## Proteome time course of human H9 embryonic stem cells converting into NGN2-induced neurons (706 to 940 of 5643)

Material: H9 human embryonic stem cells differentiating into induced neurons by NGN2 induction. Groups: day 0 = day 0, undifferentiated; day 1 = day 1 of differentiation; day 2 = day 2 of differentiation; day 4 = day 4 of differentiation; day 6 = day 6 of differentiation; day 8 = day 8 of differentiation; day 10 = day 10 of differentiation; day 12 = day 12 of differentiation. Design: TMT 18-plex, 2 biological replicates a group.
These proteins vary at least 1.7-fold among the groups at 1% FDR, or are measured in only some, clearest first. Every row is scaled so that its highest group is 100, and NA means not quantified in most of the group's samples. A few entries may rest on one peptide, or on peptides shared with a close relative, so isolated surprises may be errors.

| gene name | protein name | day 0 | day 1 | day 2 | day 4 | day 6 | day 8 | day 10 | day 12 |
| --- | --- | --- | --- | --- | --- | --- | --- | --- | --- |
| USP28 | Ubiquitin carboxyl-terminal hydrolase 28 | 100 | 70 | 75 | 56 | 40 | 27 | 19 | 16 |
| FSTL1 | Follistatin-related protein 1 | 100 | 60 | 36 | 21 | 27 | 23 | 23 | 15 |
| ONECUT1 | Hepatocyte nuclear factor 6 | 6 | 6 | 4 | 14 | 29 | 57 | 71 | 100 |
| SELENOM | Selenoprotein M | 12 | 41 | 100 | 49 | 25 | 19 | 17 | 16 |
| ELAPOR2 | Endosome/lysosome-associated apoptosis and autophagy regulator family member 2 | 15 | 31 | 62 | 81 | 76 | 75 | 100 | 99 |
| TRAK1 | Trafficking kinesin-binding protein 1 | 15 | 31 | 42 | 55 | 53 | 70 | 88 | 100 |
| DLG4 | Disks large homolog 4 | 13 | 28 | 54 | 52 | 48 | 67 | 83 | 100 |
| DDAH2 | Putative hydrolase DDAH2 | 16 | 16 | 20 | 39 | 60 | 79 | 99 | 100 |
| ARMCX2 | Armadillo repeat-containing X-linked protein 2 | 100 | 59 | 30 | 21 | 19 | 16 | 17 | 18 |
| STXBP5L | Syntaxin-binding protein 5-like | 16 | 17 | 32 | 40 | 63 | 85 | 100 | 97 |
| IQGAP2 | Ras GTPase-activating-like protein IQGAP2 | 100 | 63 | 43 | 38 | 32 | 24 | 18 | 15 |
| DAB2 | Disabled homolog 2 | 42 | 100 | 82 | 54 | 31 | 33 | 22 | 15 |
| GNS | N-acetylglucosamine-6-sulfatase | 14 | 18 | 39 | 61 | 70 | 82 | 100 | 90 |
| SUSD5 | Sushi domain-containing protein 5 | 21 | 55 | 100 | 59 | 43 | 13 | 10 | 24 |
| LSAMP | Limbic system-associated membrane protein | 12 | 18 | 19 | 29 | 60 | 62 | 73 | 100 |
| NACAD | NAC-alpha domain-containing protein 1 | 17 | 20 | 18 | 15 | 25 | 51 | 77 | 100 |
| HLA-DMA | HLA class II histocompatibility antigen, DM alpha chain | 41 | 100 | 55 | 15 | 13 | 10 | 11 | 8 |
| RHBDF2 | Inactive rhomboid protein 2 | 100 | 78 | 94 | 89 | 41 | 21 | 14 | 8 |
| ADARB2 | Double-stranded RNA-specific editase B2 | 19 | 13 | 14 | 56 | 74 | 65 | 100 | 96 |
| SETBP1 | SET-binding protein | 13 | 30 | 42 | 89 | 100 | 78 | 78 | 76 |
| ABCA5 | Cholesterol transporter ABCA5 | 14 | 28 | 67 | 100 | 69 | 53 | 56 | 62 |
| KIF14 | Kinesin-like protein KIF14 | 100 | 72 | 68 | 35 | 34 | 17 | 19 | 17 |
| SLC39A14 | Metal cation symporter ZIP14 | 100 | 53 | 35 | 17 | 13 | 14 | 14 | 13 |
| CRYM | Ketimine reductase mu-crystallin | 89 | 100 | 75 | 46 | 28 | 24 | 20 | 15 |
| MKI67 | Proliferation marker protein Ki-67 | 100 | 66 | 54 | 30 | 23 | 16 | 15 | 18 |
| XIRP1 | Xin actin-binding repeat-containing protein 1 | 9 | 32 | 100 | 65 | 31 | 26 | 23 | 14 |
| PLCB3 | 1-phosphatidylinositol 4,5-bisphosphate phosphodiesterase beta-3 | 100 | 52 | 39 | 24 | 20 | 13 | 16 | 21 |
| GRIK2 | Glutamate receptor ionotropic, kainate 2 | 8 | 10 | 18 | 21 | 34 | 69 | 89 | 100 |
| TOP2A | DNA topoisomerase 2-alpha | 100 | 57 | 32 | 13 | 12 | 13 | 13 | 12 |
| PSRC1 | Proline/serine-rich coiled-coil protein 1 | 100 | 91 | 56 | 23 | 24 | 17 | 13 | 14 |
| SYT6 | Synaptotagmin-6 | 100 | 40 | 12 | 4 | 3 | NA | 3 | 6 |
| SEMA6B | Semaphorin-6B | 13 | 97 | 100 | 41 | 42 | 42 | 50 | 55 |
| AP1S3 | AP-1 complex subunit sigma-3 | 34 | 100 | 74 | 51 | 27 | 17 | 12 | 13 |
| CNKSR1 | Connector enhancer of kinase suppressor of ras 1 | 61 | 100 | 68 | 34 | 16 | 9 | 9 | 6 |
| CASP8 | Caspase-8 | 100 | 66 | 33 | 19 | 14 | 16 | 13 | 11 |
| ISG15 | Ubiquitin-like protein ISG15 | 100 | 55 | 44 | 21 | 12 | 9 | 8 | 8 |
| MVB12B | Multivesicular body subunit 12B | 14 | 15 | 18 | 37 | 52 | 74 | 90 | 100 |
| EPB41 | Protein 4.1 | 15 | 17 | 33 | 46 | 75 | 89 | 100 | 96 |
| SLC1A5 | Neutral amino acid transporter B(0) | 100 | 73 | 43 | 21 | 19 | 16 | 16 | 14 |
| CHST8 | Carbohydrate sulfotransferase 8 | 13 | 29 | 41 | 35 | 54 | 48 | 64 | 100 |
| KCTD7 | BTB/POZ domain-containing protein KCTD7 | 17 | 15 | 22 | 25 | 44 | 69 | 88 | 100 |
| ABHD14A-ACY1 | ABHD14A-ACY1 readthrough, N-acyl-L-amino-acid amidohydrolase | 18 | 26 | 29 | 63 | 78 | 100 | 94 | 98 |
| WDR62 | WD repeat-containing protein 62 | 100 | 84 | 71 | 20 | 20 | 17 | 19 | 18 |
| CPNE9 | Copine-9 | 34 | 17 | 13 | 16 | 51 | 100 | 92 | 85 |
| TLE1 | Transducin-like enhancer protein 1 | 54 | 25 | 11 | 18 | 45 | 52 | 79 | 100 |
| TMEM120B | Transmembrane protein 120B | 11 | 43 | 94 | 85 | 68 | 100 | 95 | 98 |
| DDX21 | Nucleolar RNA helicase 2 | 100 | 74 | 51 | 28 | 20 | 15 | 16 | 17 |
| EHD4 | EH domain-containing protein 4 | 100 | 86 | 56 | 20 | 18 | 20 | 22 | 22 |
| ARHGEF39 | Rho guanine nucleotide exchange factor 39 | 100 | 67 | 75 | 20 | 20 | 9 | 9 | 6 |
| TUBB2B | Tubulin beta-2B chain | 49 | 28 | 21 | 14 | 19 | 40 | 70 | 100 |
| NLN | Neurolysin, mitochondrial | 100 | 69 | 44 | 27 | 19 | 18 | 19 | 19 |
| MPP7 | MAGUK p55 subfamily member 7 | 19 | 69 | 100 | 80 | 51 | 23 | 15 | 18 |
| NIBAN1 | Protein Niban 1 | 100 | 57 | 42 | 21 | 15 | 13 | 8 | 8 |
| OGDHL | 2-oxoglutarate dehydrogenase-like, mitochondrial | 97 | 100 | 71 | 44 | 27 | 26 | 20 | 17 |
| HSD17B8 | (3R)-3-hydroxyacyl-CoA dehydrogenase | 15 | 19 | 39 | 100 | 87 | 83 | 71 | 54 |
| SH3D19 | SH3 domain-containing protein 19 | 100 | 56 | 41 | 29 | 23 | 16 | 11 | 9 |
| SPON2 | Spondin-2 | 13 | 13 | 10 | 9 | 23 | 55 | 72 | 100 |
| MAP1A | Microtubule-associated protein 1A | 13 | 41 | 86 | 100 | 89 | 68 | 69 | 82 |
| DLL1 | Delta-like protein 1 | 11 | 100 | 40 | 41 | 60 | 32 | 19 | 31 |
| HERC5 | E3 ISG15--protein ligase HERC5 | 100 | 88 | 60 | 42 | 25 | 22 | 20 | 15 |
| PGAM2 | Phosphoglycerate mutase 2 | 13 | 38 | 100 | 99 | 49 | 55 | 40 | 27 |
| FKBP11 | Peptidyl-prolyl cis-trans isomerase FKBP11 | 100 | 69 | 47 | 27 | 22 | 15 | 13 | 11 |
| EVL | Ena/VASP-like protein | 13 | 21 | 27 | 33 | 51 | 77 | 88 | 100 |
| FUCA1 | Tissue alpha-L-fucosidase | 16 | 38 | 71 | 100 | 92 | 78 | 81 | 80 |
| SLC66A2 | Solute carrier family 66 member 2 | 13 | 30 | 55 | 66 | 81 | 78 | 90 | 100 |
| FBXO4 | F-box only protein 4 | 15 | 20 | 34 | 56 | 75 | 95 | 100 | 100 |
| MAN2A1 | Alpha-mannosidase 2 | 100 | 93 | 66 | 35 | 25 | 18 | 19 | 20 |
| PPFIA3 | Liprin-alpha-3 | 17 | 25 | 30 | 23 | 36 | 53 | 72 | 100 |
| ARHGAP27 | Rho GTPase-activating protein 27 | 100 | 78 | 72 | 40 | 22 | 19 | 13 | 12 |
| NOTCH3 | Neurogenic locus notch homolog protein 3 | 100 | 17 | 19 | 28 | 37 | 17 | 14 | 9 |
| RAI1 | Retinoic acid-induced protein 1 | 16 | 27 | 60 | 90 | 100 | 98 | 87 | 87 |
| GPATCH4 | G patch domain-containing protein 4 | 100 | 24 | 14 | 15 | 14 | 10 | 10 | 11 |
| CELF4 | CUGBP Elav-like family member 4 | 12 | 13 | 11 | 14 | 21 | 54 | 100 | 43 |
| PLCG2 | 1-phosphatidylinositol 4,5-bisphosphate phosphodiesterase gamma-2 | 72 | 100 | 98 | 61 | 35 | 24 | 21 | 17 |
| GKAP1 | G kinase-anchoring protein 1 | 14 | 20 | 23 | 31 | 76 | 55 | 73 | 100 |
| ANKRD13B | Ankyrin repeat domain-containing protein 13B | 16 | 16 | 26 | 36 | 51 | 69 | 86 | 100 |
| PCOLCE | Procollagen C-endopeptidase enhancer 1 | 64 | 40 | 63 | 100 | 65 | 26 | 15 | 11 |
| CDK18 | Cyclin-dependent kinase 18 | 96 | 90 | 100 | 56 | 27 | 17 | 14 | 14 |
| ANPEP | Aminopeptidase N | 52 | 100 | 77 | 48 | 35 | 23 | 20 | 18 |
| SIRT2 | NAD-dependent protein deacetylase sirtuin-2 | 15 | 18 | 29 | 43 | 53 | 78 | 88 | 100 |
| PRPH | Peripherin | 29 | 13 | 16 | 31 | 60 | 78 | 100 | 88 |
| MIS18A | Protein Mis18-alpha | 100 | 66 | 75 | 34 | 30 | 24 | 21 | 16 |
| DMXL2 | Isoform of Q8TDJ6, DmX-like protein 2 | 17 | 30 | 48 | 55 | 62 | 83 | 100 | 93 |
| CAV1 | Caveolin-1 | 100 | 63 | 34 | 19 | 13 | 28 | 23 | 17 |
| MSI2 | Isoform of Q96DH6, RNA-binding protein Musashi homolog 2 | 18 | 20 | 24 | 30 | 43 | 67 | 86 | 100 |
| AGAP3 | Arf-GAP with GTPase, ANK repeat and PH domain-containing protein 3 | 17 | 30 | 48 | 46 | 58 | 75 | 91 | 100 |
| NFAT5 | Nuclear factor of activated T-cells 5 | 100 | 62 | 47 | 20 | 15 | 13 | 15 | 13 |
| ACTB | Isoform of P60709, Actin, cytoplasmic 1 | 15 | 40 | 42 | 39 | 42 | 90 | 100 | 88 |
| APPL2 | DCC-interacting protein 13-beta | 18 | 20 | 41 | 66 | 83 | 100 | 97 | 97 |
| GARNL3 | GTPase-activating Rap/Ran-GAP domain-like protein 3 | 18 | 15 | 28 | 30 | 57 | 100 | 100 | 99 |
| SMPD1 | Sphingomyelin phosphodiesterase | 16 | 39 | 75 | 100 | 68 | 72 | 83 | 78 |
| KIF5C | Kinesin heavy chain isoform 5C | 16 | 20 | 26 | 27 | 42 | 49 | 65 | 100 |
| ARAP1 | Arf-GAP with Rho-GAP domain, ANK repeat and PH domain-containing protein 1 | 100 | 81 | 51 | 26 | 17 | 18 | 20 | 21 |
| FBXL17 | F-box/LRR-repeat protein 17 | 15 | 25 | 43 | 80 | 93 | 89 | 92 | 100 |
| LMTK3 | Serine/threonine-protein kinase LMTK3 | 19 | 25 | 14 | 9 | 19 | 53 | 84 | 100 |
| BORA | Protein aurora borealis | 76 | 100 | 53 | 36 | 34 | 24 | 19 | 16 |
| ONECUT2 | One cut domain family member 2 | 11 | 10 | 10 | 21 | 37 | 54 | 61 | 100 |
| SEPTIN3 | Neuronal-specific septin-3 | 18 | 19 | 28 | 25 | 39 | 63 | 87 | 100 |
| TRADD | Tumor necrosis factor receptor type 1-associated DEATH domain protein | 9 | 31 | 85 | 100 | 71 | 51 | 39 | 28 |
| HDAC6 | Protein deacetylase HDAC6 | 18 | 27 | 46 | 60 | 71 | 96 | 100 | 100 |
| THSD7A | Thrombospondin type-1 domain-containing protein 7A | 11 | 13 | 25 | 43 | 66 | 42 | 54 | 100 |
| GPC6 | Glypican-6 | 29 | 23 | 16 | 20 | 39 | 60 | 88 | 100 |
| FBXO17 | F-box only protein 17 | 100 | 80 | 71 | 49 | 46 | 33 | 18 | 13 |
| PCLO | Protein piccolo | 16 | 15 | 23 | 56 | 64 | 90 | 100 | 84 |
| ENTPD5 | Nucleoside diphosphate phosphatase ENTPD5 | 16 | 19 | 24 | 43 | 62 | 90 | 95 | 100 |
| UACA | Uveal autoantigen with coiled-coil domains and ankyrin repeats | 49 | 55 | 81 | 100 | 65 | 25 | 20 | 17 |
| EPM2AIP1 | EPM2A-interacting protein 1 | 13 | 22 | 35 | 72 | 89 | 98 | 100 | 97 |
| AKT1 | RAC-alpha serine/threonine-protein kinase | 18 | 32 | 62 | 74 | 74 | 86 | 100 | 99 |
| FOXO1 | Forkhead box protein O1 | 100 | 28 | 24 | 36 | 21 | 17 | 17 | 16 |
| HTATIP2 | Protein HTATIP2 | 100 | 53 | 43 | 18 | 11 | 11 | 10 | 10 |
| UGP2 | UTP--glucose-1-phosphate uridylyltransferase | 100 | 73 | 49 | 31 | 22 | 23 | 20 | 18 |
| EPS8L1 | Epidermal growth factor receptor kinase substrate 8-like protein 1 | 100 | 57 | 26 | 9 | 10 | 9 | 8 | 13 |
| CELSR2 | Cadherin EGF LAG seven-pass G-type receptor 2 | 19 | 24 | 37 | 61 | 97 | 95 | 100 | 99 |
| HMOX1 | Heme oxygenase 1 | 100 | 38 | 18 | 15 | 15 | 28 | 35 | 32 |
| SULT1C2 | Sulfotransferase 1C2 | 22 | 38 | 32 | 100 | 62 | 26 | 13 | 9 |
| RIPOR1 | Rho family-interacting cell polarization regulator 1 | 18 | 25 | 39 | 40 | 61 | 87 | 90 | 100 |
| UGGT2 | UDP-glucose:glycoprotein glucosyltransferase 2 | 56 | 82 | 100 | 71 | 58 | 31 | 23 | 18 |
| APOE | Apolipoprotein E | 100 | 80 | 69 | 40 | 34 | 19 | 18 | 16 |
| TTK | Dual specificity protein kinase TTK | 100 | 73 | 42 | 22 | 24 | 15 | 16 | 16 |
| PDPK1 | 3-phosphoinositide-dependent protein kinase 1 | 17 | 22 | 34 | 63 | 60 | 82 | 85 | 100 |
| CBFA2T2 | Protein CBFA2T2 | 17 | 100 | 93 | 62 | 100 | 98 | 88 | 87 |
| ALDH1L1 | Cytosolic 10-formyltetrahydrofolate dehydrogenase | 11 | 32 | 98 | 100 | 49 | 36 | 19 | 14 |
| SRCIN1 | SRC kinase signaling inhibitor 1 | 11 | 11 | 10 | 17 | 18 | 37 | 60 | 100 |
| ESPL1 | Separin | 100 | 48 | 36 | 13 | 18 | 13 | 12 | 10 |
| CHEK1 | Serine/threonine-protein kinase Chk1 | 100 | 50 | 39 | 21 | 23 | 17 | 17 | 15 |
| SIX2 | Homeobox protein SIX2 | 16 | 20 | 21 | 39 | 62 | 83 | 93 | 100 |
| H6PD | GDH/6PGL endoplasmic bifunctional protein | 16 | 24 | 49 | 77 | 93 | 100 | 84 | 64 |
| MYOF | Myoferlin | 23 | 23 | 19 | 100 | 92 | 59 | 35 | 26 |
| PDP2 | [Pyruvate dehydrogenase [acetyl-transferring]]-phosphatase 2, mitochondrial | 100 | 86 | 74 | 24 | 22 | 30 | 22 | 16 |
| ANK2 | Ankyrin-2 | 27 | 19 | 20 | 27 | 39 | 62 | 86 | 100 |
| STMN2 | Stathmin-2 | 13 | 23 | 29 | 35 | 46 | 78 | 84 | 100 |
| DET1 | DET1 homolog | 13 | 24 | 45 | 82 | 91 | 89 | 81 | 100 |
| VASP | Vasodilator-stimulated phosphoprotein | 50 | 100 | 77 | 43 | 26 | 18 | 14 | 16 |
| ST3GAL3 | CMP-N-acetylneuraminate-beta-1,4-galactoside alpha-2,3-sialyltransferase | 15 | 29 | 55 | 78 | 99 | 100 | 97 | 93 |
| UNC5C | Netrin receptor UNC5C | 18 | 21 | 25 | 29 | 48 | 66 | 100 | 93 |
| GALNT17 | Polypeptide N-acetylgalactosaminyltransferase 17 | 62 | 27 | 20 | 17 | 30 | 48 | 80 | 100 |
| CDH13 | Cadherin-13 | 16 | 22 | 14 | 18 | 89 | 100 | 86 | 77 |
| CRELD1 | Protein disulfide isomerase CRELD1 | 13 | 18 | 21 | 32 | 44 | 74 | 90 | 100 |
| PVALB | Parvalbumin alpha | 38 | 83 | 100 | 65 | 36 | 28 | 18 | 14 |
| CARMIL2 | Capping protein, Arp2/3 and myosin-I linker protein 2 | 100 | 76 | 48 | 20 | 16 | 16 | 20 | 25 |
| RBM47 | RNA-binding protein 47 | 100 | 42 | 19 | 14 | 11 | 16 | 15 | 11 |
| PLEKHA7 | Isoform of Q6IQ23, Pleckstrin homology domain-containing family A member 7 | 100 | 73 | 59 | 33 | 39 | 32 | 23 | 15 |
| STS | Steryl-sulfatase | 14 | 22 | 34 | 41 | 61 | 82 | 100 | 99 |
| AMOT | Angiomotin | 16 | 58 | 53 | 65 | 100 | 63 | 65 | 83 |
| CHRNA3 | Neuronal acetylcholine receptor subunit alpha-3 | NA | 4 | 12 | 19 | 33 | 57 | 91 | 100 |
| PPP1R1A | Protein phosphatase 1 regulatory subunit 1A | 11 | 17 | 31 | 40 | 64 | 92 | 100 | 93 |
| LRIG1 | Leucine-rich repeats and immunoglobulin-like domains protein 1 | 61 | 100 | 60 | 30 | 26 | 23 | 21 | 17 |
| ZNF800 | Zinc finger protein 800 | 15 | 29 | 42 | 72 | 94 | 86 | 83 | 100 |
| HECW2 | E3 ubiquitin-protein ligase HECW2 | 18 | 30 | 51 | 56 | 76 | 95 | 95 | 100 |
| AP1G2 | AP-1 complex subunit gamma-like 2 | 100 | 91 | 68 | 30 | 19 | 17 | 18 | 13 |
| CCDC167 | Coiled-coil domain-containing protein 167 | 19 | 31 | 62 | 66 | 75 | 86 | 100 | 99 |
| FAM171A1 | Protein FAM171A1 | 15 | 36 | 56 | 87 | 90 | 67 | 65 | 100 |
| B4GALT5 | Beta-1,4-galactosyltransferase 5 | 100 | 54 | 28 | 18 | 19 | 26 | 22 | 20 |
| PODXL2 | Podocalyxin-like protein 2 | 21 | 19 | 22 | 24 | 44 | 70 | 93 | 100 |
| EPM2A | Laforin | 14 | 24 | 36 | 55 | 71 | 84 | 96 | 100 |
| HP1BP3 | Heterochromatin protein 1-binding protein 3 | 19 | 20 | 30 | 44 | 54 | 81 | 89 | 100 |
| SLC8A2 | Sodium/calcium exchanger 2 | 4 | 7 | 12 | 21 | 30 | 76 | 94 | 100 |
| C1orf226 | Uncharacterized protein C1orf226 | 100 | 54 | 45 | 27 | 23 | 22 | 16 | 15 |
| RAD54B | DNA repair and recombination protein RAD54B | 100 | 68 | 65 | 36 | 32 | 14 | 19 | 16 |
| KCNC1 | Voltage-gated potassium channel KCNC1 | 11 | 14 | 17 | 23 | 46 | 55 | 75 | 100 |
| ARHGAP4 | Rho GTPase-activating protein 4 | 100 | 58 | 40 | 27 | 18 | 17 | 19 | 20 |
| PABIR2 | PABIR family member 2 | 17 | 21 | 22 | 100 | 96 | 99 | 99 | 81 |
| P4HA2 | Prolyl 4-hydroxylase subunit alpha-2 | 17 | 43 | 100 | 78 | 53 | 38 | 32 | 26 |
| NOLC1 | Nucleolar and coiled-body phosphoprotein 1 | 100 | 22 | 18 | 16 | 15 | 13 | 17 | 19 |
| PARVB | Beta-parvin | 100 | 78 | 56 | 23 | 17 | 26 | 24 | 24 |
| LIMCH1 | LIM and calponin homology domains-containing protein 1 | 13 | 36 | 81 | 100 | 74 | 69 | 55 | 39 |
| FAS | Tumor necrosis factor receptor superfamily member 6 | 20 | 16 | 22 | 74 | 65 | 73 | 83 | 100 |
| MARCKS | Myristoylated alanine-rich C-kinase substrate | 10 | 31 | 43 | 35 | 51 | 59 | 55 | 100 |
| MAPK8IP3 | C-Jun-amino-terminal kinase-interacting protein 3 | 12 | 12 | 24 | 42 | 56 | 80 | 97 | 100 |
| ALDH5A1 | Succinate-semialdehyde dehydrogenase, mitochondrial | 17 | 18 | 37 | 70 | 73 | 100 | 99 | 59 |
| BACC1 | BPTF-associated chromatin complex component 1 | 19 | 22 | 29 | 69 | 80 | 93 | 100 | 93 |
| KHDRBS2 | KH domain-containing, RNA-binding, signal transduction-associated protein 2 | 13 | 45 | 86 | 100 | 93 | 91 | 72 | 59 |
| SYN3 | Synapsin-3 | 34 | 66 | 100 | 41 | 34 | 18 | 14 | 16 |
| DLC1 | Rho GTPase-activating protein 7 | 13 | 36 | 24 | 30 | 53 | 52 | 85 | 100 |
| IGDCC3 | Immunoglobulin superfamily DCC subclass member 3 | 18 | 11 | 12 | 34 | 62 | 78 | 100 | 42 |
| SFXN3 | Sideroflexin-3 | 15 | 32 | 40 | 45 | 45 | 46 | 74 | 100 |
| SEMA6D | Semaphorin-6D | 11 | 15 | 25 | 27 | 41 | 36 | 56 | 100 |
| MYLK | Myosin light chain kinase, smooth muscle | 16 | 45 | 100 | 50 | 35 | 30 | 28 | 27 |
| STMN1 | Stathmin | 15 | 20 | 30 | 36 | 53 | 71 | 95 | 100 |
| CEP170B | Centrosomal protein of 170 kDa protein B | 100 | 60 | 47 | 26 | 19 | 23 | 28 | 30 |
| KIF23 | Kinesin-like protein KIF23 | 100 | 68 | 49 | 25 | 26 | 21 | 20 | 20 |
| FAT3 | Protocadherin Fat 3 | 43 | 17 | 23 | 36 | 43 | 42 | 78 | 100 |
| BUB1B | Mitotic checkpoint serine/threonine-protein kinase BUB1 beta | 100 | 62 | 42 | 27 | 27 | 16 | 15 | 18 |
| MAP3K6 | Mitogen-activated protein kinase kinase kinase 6 | 100 | 47 | 45 | 27 | 16 | 14 | 10 | 8 |
| AKNA | Microtubule organization protein AKNA | 100 | 90 | 48 | 21 | 19 | 18 | 19 | 21 |
| SORBS2 | Sorbin and SH3 domain-containing protein 2 | 64 | 46 | 18 | 64 | 66 | 61 | 89 | 100 |
| JPH1 | Junctophilin-1 | 100 | 50 | 26 | 17 | 13 | 12 | 13 | 15 |
| CTSB | Cathepsin B | 19 | 26 | 44 | 72 | 79 | 84 | 93 | 100 |
| CEP72 | Centrosomal protein of 72 kDa | 93 | 100 | 79 | 33 | 29 | 21 | 18 | 18 |
| SYPL1 | Synaptophysin-like protein 1 | 76 | 95 | 100 | 66 | 43 | 34 | 24 | 16 |
| YAP1 | Transcriptional coactivator YAP1 | 98 | 100 | 68 | 71 | 61 | 40 | 24 | 15 |
| VASH1 | Tubulinyl-Tyr carboxypeptidase 1 | 6 | 7 | 16 | 25 | 43 | 63 | 72 | 100 |
| LAMA1 | Laminin subunit alpha-1 | 8 | 85 | 20 | 14 | 12 | 100 | 73 | 39 |
| ZNF358 | Zinc finger protein 358 | 23 | 3 | 3 | 3 | 2 | 55 | 100 | 7 |
| AKR1C3 | Aldo-keto reductase family 1 member C3 | 14 | 20 | 21 | 18 | 25 | 49 | 72 | 100 |
| CHLSN | Protein cholesin | 100 | 9 | 4 | 4 | 5 | 60 | 74 | 6 |
| PTPN9 | Tyrosine-protein phosphatase non-receptor type 9 | 28 | 26 | 19 | 24 | 38 | 67 | 82 | 100 |
| HEATR1 | HEAT repeat-containing protein 1 | 100 | 48 | 30 | 24 | 18 | 15 | 14 | 16 |
| PLCD1 | 1-phosphatidylinositol 4,5-bisphosphate phosphodiesterase delta-1 | 23 | 20 | 31 | 64 | 80 | 93 | 100 | 90 |
| PHF13 | PHD finger protein 13 | 100 | 11 | 3 | 3 | 3 | 42 | 82 | 7 |
| PXDN | Peroxidasin homolog | 100 | 87 | 77 | 61 | 49 | 38 | 31 | 17 |
| THBS1 | Thrombospondin-1 | 100 | 51 | 26 | 22 | 15 | 17 | 16 | 14 |
| RAB34 | Ras-related protein Rab-34 | 100 | 73 | 49 | 28 | 27 | 23 | 21 | 16 |
| CROT | Peroxisomal carnitine O-octanoyltransferase | 19 | 20 | 19 | 37 | 55 | 77 | 100 | 90 |
| FAM89A | Protein FAM89A | 15 | 35 | 62 | 70 | 90 | 83 | 94 | 100 |
| DPYD | Dihydropyrimidine dehydrogenase [NADP(+)] | 15 | 23 | 29 | 36 | 36 | 100 | 90 | 88 |
| CAVIN3 | Caveolae-associated protein 3 | 100 | 42 | 28 | 11 | 7 | 5 | 5 | 7 |
| CAMKV | CaM kinase-like vesicle-associated protein | 27 | 18 | 33 | 52 | 64 | 65 | 78 | 100 |
| BSN | Protein bassoon | 19 | 17 | 19 | 39 | 64 | 84 | 87 | 100 |
| ACTA1 | Actin, alpha skeletal muscle | 19 | 42 | 46 | 49 | 56 | 81 | 97 | 100 |
| GDPD1 | Lysophospholipase D GDPD1 | 27 | 23 | 23 | 19 | 35 | 65 | 85 | 100 |
| GCHFR | GTP cyclohydrolase 1 feedback regulatory protein | 44 | 64 | 81 | 100 | 50 | 32 | 25 | 16 |
| PARP8 | Protein mono-ADP-ribosyltransferase PARP8 | 100 | 50 | 25 | 20 | 21 | 16 | 15 | 14 |
| NHERF2 | Na(+)/H(+) exchange regulatory cofactor NHE-RF2 | 100 | 47 | 45 | 25 | 16 | 14 | 13 | 13 |
| SLC25A36 | Solute carrier family 25 member 36 | 19 | 43 | 56 | 83 | 85 | 100 | 96 | 86 |
| LRCH1 | Leucine-rich repeat and calponin homology domain-containing protein 1 | 14 | 19 | 22 | 26 | 32 | 53 | 75 | 100 |
| TFB1M | Dimethyladenosine transferase 1, mitochondrial | 100 | 56 | 49 | 45 | 32 | 21 | 21 | 17 |
| VCL | Vinculin | 100 | 75 | 49 | 33 | 26 | 25 | 20 | 18 |
| LYRM7 | Complex III assembly factor LYRM7 | 27 | 9 | 9 | 9 | 5 | 53 | 100 | 19 |
| GALNT7 | N-acetylgalactosaminyltransferase 7 | 100 | 99 | 73 | 57 | 43 | 23 | 15 | 16 |
| HES6 | Transcription cofactor HES-6 | 13 | 100 | 78 | 61 | 67 | 52 | 57 | 68 |
| GPD1L | Glycerol-3-phosphate dehydrogenase 1-like protein | 16 | 22 | 37 | 46 | 45 | 69 | 91 | 100 |
| ADAM11 | Disintegrin and metalloproteinase domain-containing protein 11 | 13 | 21 | 40 | 33 | 31 | 57 | 82 | 100 |
| EPHA7 | Ephrin type-A receptor 7 | 33 | 6 | 9 | 24 | 31 | 76 | 100 | 34 |
| C12orf60 | Uncharacterized protein C12orf60 | 100 | 86 | 68 | 44 | 38 | 20 | 13 | 23 |
| TUBA4A | Tubulin alpha-4A chain | 19 | 58 | 100 | 65 | 33 | 30 | 23 | 18 |
| CRAT | Carnitine O-acetyltransferase | 14 | 21 | 51 | 67 | 79 | 77 | 86 | 100 |
| PHC1 | Polyhomeotic-like protein 1 | 100 | 29 | 17 | 18 | 18 | 17 | 15 | 16 |
| FKBP7 | Peptidyl-prolyl cis-trans isomerase FKBP7 | 19 | 21 | 33 | 57 | 69 | 96 | 100 | 99 |
| SIPA1L3 | Signal-induced proliferation-associated 1-like protein 3 | 17 | 29 | 42 | 49 | 63 | 68 | 76 | 100 |
| MTUS2 | Microtubule-associated tumor suppressor candidate 2 | 14 | 19 | 39 | 51 | 64 | 81 | 100 | 98 |
| HLA-A | HLA class I histocompatibility antigen, A alpha chain | 96 | 100 | 76 | 29 | 22 | 25 | 25 | 20 |
| MYO5C | Unconventional myosin-Vc | 85 | 96 | 100 | 81 | 57 | 39 | 26 | 19 |
| CDH7 | Cadherin-7 | 12 | 43 | 33 | 38 | 45 | 49 | 73 | 100 |
| CORO2A | Coronin-2A | 16 | 25 | 28 | 24 | 23 | 46 | 74 | 100 |